**Phosphorylation sites in human MCF7 breast cancer cells sensitive or resistant to palbociclib, with and without long-term oestrogen deprivation (rows 1–180 of 360)**

Palbociclib blocks the cell-cycle kinases CDK4 and CDK6, which stops them phosphorylating RB and holds cells in G1. Resistant lines were made by growing MCF7 cells and their long-term oestrogen-deprived (LTED) derivative in 1 µM palbociclib for months, and the drug was withdrawn 48 h before harvest. LTED cells, a model of aromatase-inhibitor resistance, grow in charcoal-stripped serum without oestradiol, while the parental cells get oestradiol. Phosphopeptides were enriched on Ti4+-IMAC and quantified label-free.

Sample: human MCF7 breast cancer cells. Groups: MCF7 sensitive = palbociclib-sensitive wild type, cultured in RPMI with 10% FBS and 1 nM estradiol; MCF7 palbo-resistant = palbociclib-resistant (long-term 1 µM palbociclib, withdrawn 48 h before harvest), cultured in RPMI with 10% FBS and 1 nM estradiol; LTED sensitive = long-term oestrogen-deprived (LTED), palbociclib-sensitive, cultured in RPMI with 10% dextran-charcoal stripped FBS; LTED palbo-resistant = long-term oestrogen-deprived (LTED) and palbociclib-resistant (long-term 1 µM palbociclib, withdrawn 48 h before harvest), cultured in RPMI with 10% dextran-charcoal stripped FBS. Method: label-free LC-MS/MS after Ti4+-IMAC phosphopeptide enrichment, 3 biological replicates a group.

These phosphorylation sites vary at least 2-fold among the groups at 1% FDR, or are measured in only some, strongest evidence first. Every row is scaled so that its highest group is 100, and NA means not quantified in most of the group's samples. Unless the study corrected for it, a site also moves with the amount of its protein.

| gene name | residue | accession | MCF7 sensitive | MCF7 palbo-resistant | LTED sensitive | LTED palbo-resistant |
| --- | --- | --- | --- | --- | --- | --- |
| PREX1 | S436 | Q8TCU6 | 4 | 3 | 16 | 100 |
| CAMK2D | T287 | Q13557 | 2 | 10 | 7 | 100 |
| ARFGEF1 | S1079 | Q9Y6D6 | 3 | 5 | 15 | 100 |
| NT5C2 | S511 | P49902 | 5 | 8 | 17 | 100 |
| HELZ2 | S585 | Q9BYK8 | 55 | 100 | 10 | 14 |
| CAMK2D | T337 | Q13557 | NA | 10 | 5 | 100 |
| TNS2 | S120 | Q63HR2 | 7 | 6 | 32 | 100 |
| LMO7 | S1493 | Q8WWI1 | 5 | 11 | 27 | 100 |
| TRIM16 | S60 | O95361 | 44 | 100 | NA | 5 |
| ZCCHC17 | S114 | Q9NP64 | 9 | 19 | 28 | 100 |
| KIAA1191 | S183 | Q96A73 | 25 | 100 | 46 | 6 |
| PAWR | S231 | Q96IZ0 | 10 | 13 | 22 | 100 |
| DCLK1 | S337 | O15075 | 24 | 100 | 7 | NA |
| PALM3 | S260 | A6NDB9 | 14 | 11 | 25 | 100 |
| FILIP1L | S791 | Q4L180 | NA | 7 | 100 | 48 |
| ARFGAP2 | S432 | Q8N6H7 | 9 | 8 | 19 | 100 |
| SQSTM1 | S24 | Q13501 | 37 | 100 | 11 | 13 |
| LMO7 | S1593 | Q8WWI1 | 9 | 17 | 100 | 81 |
| DCLK1 | S352 | O15075 | 25 | 100 | 9 | NA |
| SMARCA5 | S137 | O60264 | 8 | 16 | 27 | 100 |
| DBNL | T291 | Q9UJU6 | 9 | 8 | 20 | 100 |
| ARHGEF12 | S22 | Q9NZN5 | 8 | 13 | 100 | 92 |
| MDC1 | S376 | Q14676 | 84 | 86 | 100 | 5 |
| PLEKHF2 | S16 | Q9H8W4 | 5 | 4 | 24 | 100 |
| RNF213 | S1258 | Q63HN8 | 54 | 100 | 10 | 13 |
| XRCC6 | S477 | P12956 | 8 | NA | 24 | 100 |
| KRT19 | S46 | P08727 | 8 | 7 | 18 | 100 |
| DTX3L | S532 | Q8TDB6 | 100 | 65 | 13 | 22 |
| SP110 | S256 | Q9HB58 | 100 | 46 | 11 | 23 |
| PLEKHA1 | S332 | Q9HB21 | 19 | 12 | 47 | 100 |
| LMO7 | S1510 | Q8WWI1 | 11 | 16 | 45 | 100 |
| CTNND1 | S269 | O60716 | 6 | 15 | 21 | 100 |
| DCLK1 | S330 | O15075 | 26 | 100 | 9 | NA |
| SAMHD1 | T592 | Q9Y3Z3 | 100 | 70 | 13 | 21 |
| ZYX | S344 | Q15942 | 20 | 100 | 23 | 14 |
| EPRS1 | S747 | P07814 | 12 | 18 | 19 | 100 |
| PALM3 | S302 | A6NDB9 | 9 | 10 | 33 | 100 |
| PHF3 | S1898 | Q92576 | NA | 12 | 13 | 100 |
| UBR5 | S327 | O95071 | 12 | 15 | 22 | 100 |
| EPS8 | S685 | Q12929 | NA | 8 | 27 | 100 |
| PLEKHF1 | S227 | Q96S99 | 15 | 34 | 69 | 100 |
| TAOK2 | S473 | Q9UL54 | 13 | 13 | 100 | 66 |
| PPP1R12A | S618 | O14974 | 9 | 11 | 12 | 100 |
| RBM14 | S618 | Q96PK6 | 42 | 12 | 38 | 100 |
| ETFA | S172 | P13804 | 16 | 12 | 39 | 100 |
| ANKRD50 | S1352 | Q9ULJ7 | 12 | 17 | 22 | 100 |
| SLC43A2 | S297 | Q8N370 | 13 | 100 | 20 | 33 |
| EVL | S331 | Q9UI08 | 100 | 8 | 22 | 18 |
| PLEC | S125 | Q15149 | 71 | 100 | 25 | 9 |
| SEC22B | S137 | O75396 | 10 | 38 | 42 | 100 |
| SEPTIN9 | S22 | Q9UHD8 | 15 | 17 | 27 | 100 |
| HMOX1 | S229 | P09601 | 47 | 100 | 14 | NA |
| SLC12A7 | T30 | Q9Y666 | 15 | 100 | 18 | 20 |
| CUX1 | S1296 | P39880-6 | 9 | 39 | 74 | 100 |
| PREX1 | S319 | Q8TCU6 | 30 | 15 | 42 | 100 |
| VIPAS39 | T21 | Q9H9C1 | NA | 9 | 37 | 100 |
| HUWE1 | T2889 | Q7Z6Z7 | NA | 100 | 15 | 10 |
| GIGYF1 | S137 | O75420 | 15 | 12 | 23 | 100 |
| PRR15L | S73 | Q9BU68 | 11 | 21 | 49 | 100 |
| PLEC | T4030 | Q15149 | 11 | 17 | 32 | 100 |
| HIRIP3 | T84 | Q9BW71 | 39 | 12 | 100 | 68 |
| ZYX | S259 | Q15942 | 53 | 100 | 26 | 12 |
| EIF4G1 | S1077 | Q04637 | NA | 11 | 30 | 100 |
| EPPK1 | T568 | P58107 | 30 | 100 | 13 | NA |
| HNRNPM | S618 | P52272 | 13 | 14 | 27 | 100 |
| ARHGEF10 | S1284 | O15013 | 74 | 100 | 36 | 15 |
| PLEKHA6 | S842 | Q9Y2H5 | 12 | 13 | 27 | 100 |
| RIN1 | S351 | Q13671 | 23 | 16 | 44 | 100 |
| REPS2 | S254 | Q8NFH8 | 15 | 17 | 32 | 100 |
| GREB1 | S1160 | Q4ZG55 | 100 | 48 | 27 | 16 |
| EIF2S2 | S2 | P20042 | 100 | 63 | 28 | 13 |
| SVIL | S914 | O95425 | 12 | 26 | 31 | 100 |
| CEP170B | S1040 | Q9Y4F5 | 13 | 23 | 22 | 100 |
| ESRP2 | S573 | Q9H6T0 | 30 | 17 | 78 | 100 |
| DOCK7 | S182 | Q96N67 | 17 | 14 | 45 | 100 |
| NT5C2 | T510 | P49902 | 10 | 16 | 25 | 100 |
| EPB41L2 | S87 | O43491 | 24 | 12 | 100 | 81 |
| EPS8 | S659 | Q12929 | 49 | 17 | 100 | 90 |
| NUMA1 | S1969 | Q14980 | 11 | NA | 26 | 100 |
| LIMA1 | S369 | Q9UHB6 | 12 | 19 | 32 | 100 |
| TIAM1 | S231 | Q13009 | NA | 15 | 90 | 100 |
| HNRNPM | S575 | P52272 | 18 | 17 | 47 | 100 |
| ACIN1 | S825 | Q9UKV3 | 25 | 16 | 62 | 100 |
| GREB1 | S1127 | Q4ZG55 | 100 | 69 | 24 | 15 |
| JPH1 | S475 and/or S478 | Q9HDC5 | NA | 15 | 100 | 24 |
| SP100 | S362 | P23497 | 100 | 85 | NA | 20 |
| ARFGAP2 | S240 | Q8N6H7 | 19 | 13 | 25 | 100 |
| SQSTM1 | S332 | Q13501 | 96 | 100 | 14 | 26 |
| EDC4 | S6 | Q6P2E9 | 17 | 17 | 15 | 100 |
| PFKL | S775 | P17858 | 23 | 18 | 24 | 100 |
| SAMD4A | S420 | Q9UPU9 | 18 | 38 | 100 | NA |
| SRPK2 | S10 | P78362 | 76 | 14 | 100 | 56 |
| TRPS1 | S90 | Q9UHF7 | 20 | 29 | 82 | 100 |
| PHLDB1 | S430 | Q86UU1 | 100 | 46 | 44 | 19 |
| REPS1 | S143 | Q96D71 | 16 | 33 | 38 | 100 |
| ASAP1 | S910 | Q9ULH1 | 14 | 25 | 61 | 100 |
| NUMA1 | S2047 | Q14980 | 16 | NA | 30 | 100 |
| SP110 | S380 | Q9HB58 | 100 | 51 | NA | 16 |
| L1RE1 | S27 | Q9UN81 | 15 | 13 | 25 | 100 |
| CLK1 | S140 | P49759 | 27 | 57 | 20 | 100 |
| RRBP1 | S615 | Q9P2E9 | 49 | 100 | 42 | 16 |
| PDS5B | S1166 | Q9NTI5 | 17 | 23 | 71 | 100 |
| UBE4B | S105 | O95155 | 20 | 20 | 47 | 100 |
| RCN2 | T137 | Q14257 | 100 | NA | 18 | 61 |
| MTFR1 | S290 | Q15390 | 17 | 19 | 30 | 100 |
| KRT8 | S253 | P05787 | 29 | 64 | 13 | 100 |
| MVB12A | S170 | Q96EY5 | 25 | 15 | 40 | 100 |
| LAD1 | S485 | O00515 | 24 | 14 | 28 | 100 |
| SAMHD1 | S33 | Q9Y3Z3 | 100 | 43 | NA | 17 |
| HSPB1 | S15 | P04792 | 88 | 100 | 17 | 44 |
| HAUS6 | T584 | Q7Z4H7 | 75 | 100 | 30 | 19 |
| KDM1B | S13 | Q8NB78 | 16 | 23 | 31 | 100 |
| EPPK1 | S2508 | P58107 | 44 | 100 | 31 | 23 |
| PRRC2A | S456 | P48634 | 20 | 44 | 45 | 100 |
| SYTL2 | S535 | Q9HCH5 | 24 | 14 | 36 | 100 |
| RRP15 | S11 | Q9Y3B9 | 100 | 97 | 31 | 24 |
| EPB41 | S521 | P11171 | 21 | 100 | 16 | 15 |
| FARP1 | S427 | Q9Y4F1 | 22 | 41 | 100 | 93 |
| JPH1 | S216 | Q9HDC5 | NA | 15 | 100 | 30 |
| RHPN2 | S642 | Q8IUC4 | 20 | 100 | 17 | 53 |
| PI4KB | S511 | Q9UBF8 | 100 | 51 | 62 | 14 |
| PML | S527 | P29590 | 97 | 100 | 26 | 19 |
| KLC4 | S566 | Q9NSK0 | 20 | 50 | 59 | 100 |
| OXR1 | S202 | Q8N573 | 23 | 27 | 72 | 100 |
| ADD1 | S358 | P35611 | 100 | 37 | 17 | 36 |
| HECW2 | S48 | Q9P2P5 | 100 | 17 | 40 | 52 |
| ARHGAP29 | S949 | Q52LW3 | 16 | 100 | 32 | 28 |
| SYTL2 | S511 | Q9HCH5 | 39 | 18 | 49 | 100 |
| GOLM1 | S187 | Q8NBJ4 | 14 | 45 | 27 | 100 |
| HNRNPM | S528 | P52272 | 20 | 21 | 32 | 100 |
| PREX1 | S1182 | Q8TCU6 | 18 | 19 | 67 | 100 |
| MAP4K5 | S335 | Q9Y4K4 | 26 | 38 | 100 | 100 |
| CAMSAP2 | S1313 | Q08AD1 | 24 | 17 | 33 | 100 |
| PLEC | S1732 | Q15149 | 18 | 48 | 25 | 100 |
| BCAS1 | S552 | O75363 | NA | 20 | 16 | 100 |
| IRX5 | S464 | P78411 | 100 | 20 | 73 | 83 |
| PSMD11 | S14 | O00231 | 22 | 33 | 26 | 100 |
| WDR26 | S121 | Q9H7D7 | 18 | 50 | 65 | 100 |
| CEP170B | S1199 | Q9Y4F5 | 21 | 37 | 37 | 100 |
| DOCK7 | S439 | Q96N67 | 17 | 21 | 76 | 100 |
| LPIN3 | S411 | Q9BQK8 | 22 | 63 | 74 | 100 |
| REPS2 | S493 | Q8NFH8 | 18 | 43 | 40 | 100 |
| C6orf141 | S25 | Q5SZD1 | NA | NA | 16 | 100 |
| MLF1 | S34 | P58340 | 34 | 100 | 16 | 22 |
| CFL1 | S41 | P23528 | 22 | 16 | 17 | 100 |
| MAVS | S222 | Q7Z434 | 16 | 100 | 41 | 22 |
| RRBP1 | S1277 | Q9P2E9 | 35 | 100 | 26 | 24 |
| PALM3 | S375 | A6NDB9 | 24 | 30 | 68 | 100 |
| AKT1 | S124 | P31749 | 20 | 26 | 67 | 100 |
| TBC1D15 | S70 | Q8TC07 | 21 | 25 | 42 | 100 |
| FLII | S856 | Q13045 | 77 | 100 | 34 | 21 |
| PRRC2B | S1185 | Q5JSZ5 | 24 | 44 | 52 | 100 |
| THOC1 | T511 | Q96FV9 | 26 | 21 | 59 | 100 |
| RNF213 | S2273 | Q63HN8 | 50 | 100 | NA | 17 |
| SLC7A5 | S35 | Q01650 | 100 | 51 | 21 | NA |
| STK3 | S316 | Q13188 | NA | 18 | 34 | 100 |
| ARHGAP17 | S575 | Q68EM7 | 60 | 100 | 37 | 20 |
| SQSTM1 | T269 | Q13501 | 100 | 73 | 62 | 19 |
| PSME2 | S10 | Q9UL46 | 100 | 68 | 29 | 18 |
| EPPK1 | T1543 | P58107 | 24 | 32 | 17 | 100 |
| C1orf198 | S175 | Q9H425 | 29 | 19 | 26 | 100 |
| TBX2 | S676 | Q13207 | 41 | 23 | 70 | 100 |
| PHLDA2 | S144 | Q53GA4 | 36 | 100 | 17 | 39 |
| MARK3 | T507 | P27448 | 20 | 34 | 89 | 100 |
| RNF213 | S217 | Q63HN8 | 58 | 100 | 20 | 23 |
| GPRC5C | S344 | Q9NQ84 | 21 | 26 | 48 | 100 |
| DTX3L | S202 | Q8TDB6 | 56 | 100 | 19 | 60 |
| GRB10 | S104 | Q13322 | 100 | 84 | 18 | 26 |
| HSPB1 | S199 | P04792 | 84 | 100 | 31 | 24 |
| DHCR7 | S14 | Q9UBM7 | 18 | 39 | 44 | 100 |
| AMHR2 | S236 | Q16671 | 82 | 100 | 19 | 78 |
| FAM83G | S650 | A6ND36 | 47 | 100 | 27 | 24 |
| PNPLA2 | S404 | Q96AD5 | 91 | 100 | 22 | 24 |
| H1-10 | S31 | Q92522 | 100 | 20 | 56 | 37 |
| NUMA1 | S1991 | Q14980 | NA | 22 | 64 | 100 |
| ZHX1 | S202 | Q9UKY1 | 19 | 18 | 41 | 100 |
| SCRIB | S1508 | Q14160 | 25 | 25 | 64 | 100 |
| PHC3 | S842 | Q8NDX5 | 25 | 25 | 58 | 100 |
| SH2D4A | S315 | Q9H788 | 100 | 72 | 71 | 27 |
| DOCK6 | S176 | Q96HP0 | 19 | 37 | 24 | 100 |

Many sites are highest in the LTED palbociclib-resistant cells, among them two LMO7 sites, PREX1 S436 and the CAMK2D T287 autophosphorylation site that makes the kinase active without calcium. Sites on interferon-inducible proteins such as DTX3L, SP110, HELZ2, TRIM16 and RNF213 are instead higher in the two oestradiol-supplied MCF7 groups than in either LTED group. Site intensities reflect protein amount as well as phosphorylation, and the LTED and parental lines also differ in serum and hormone supply.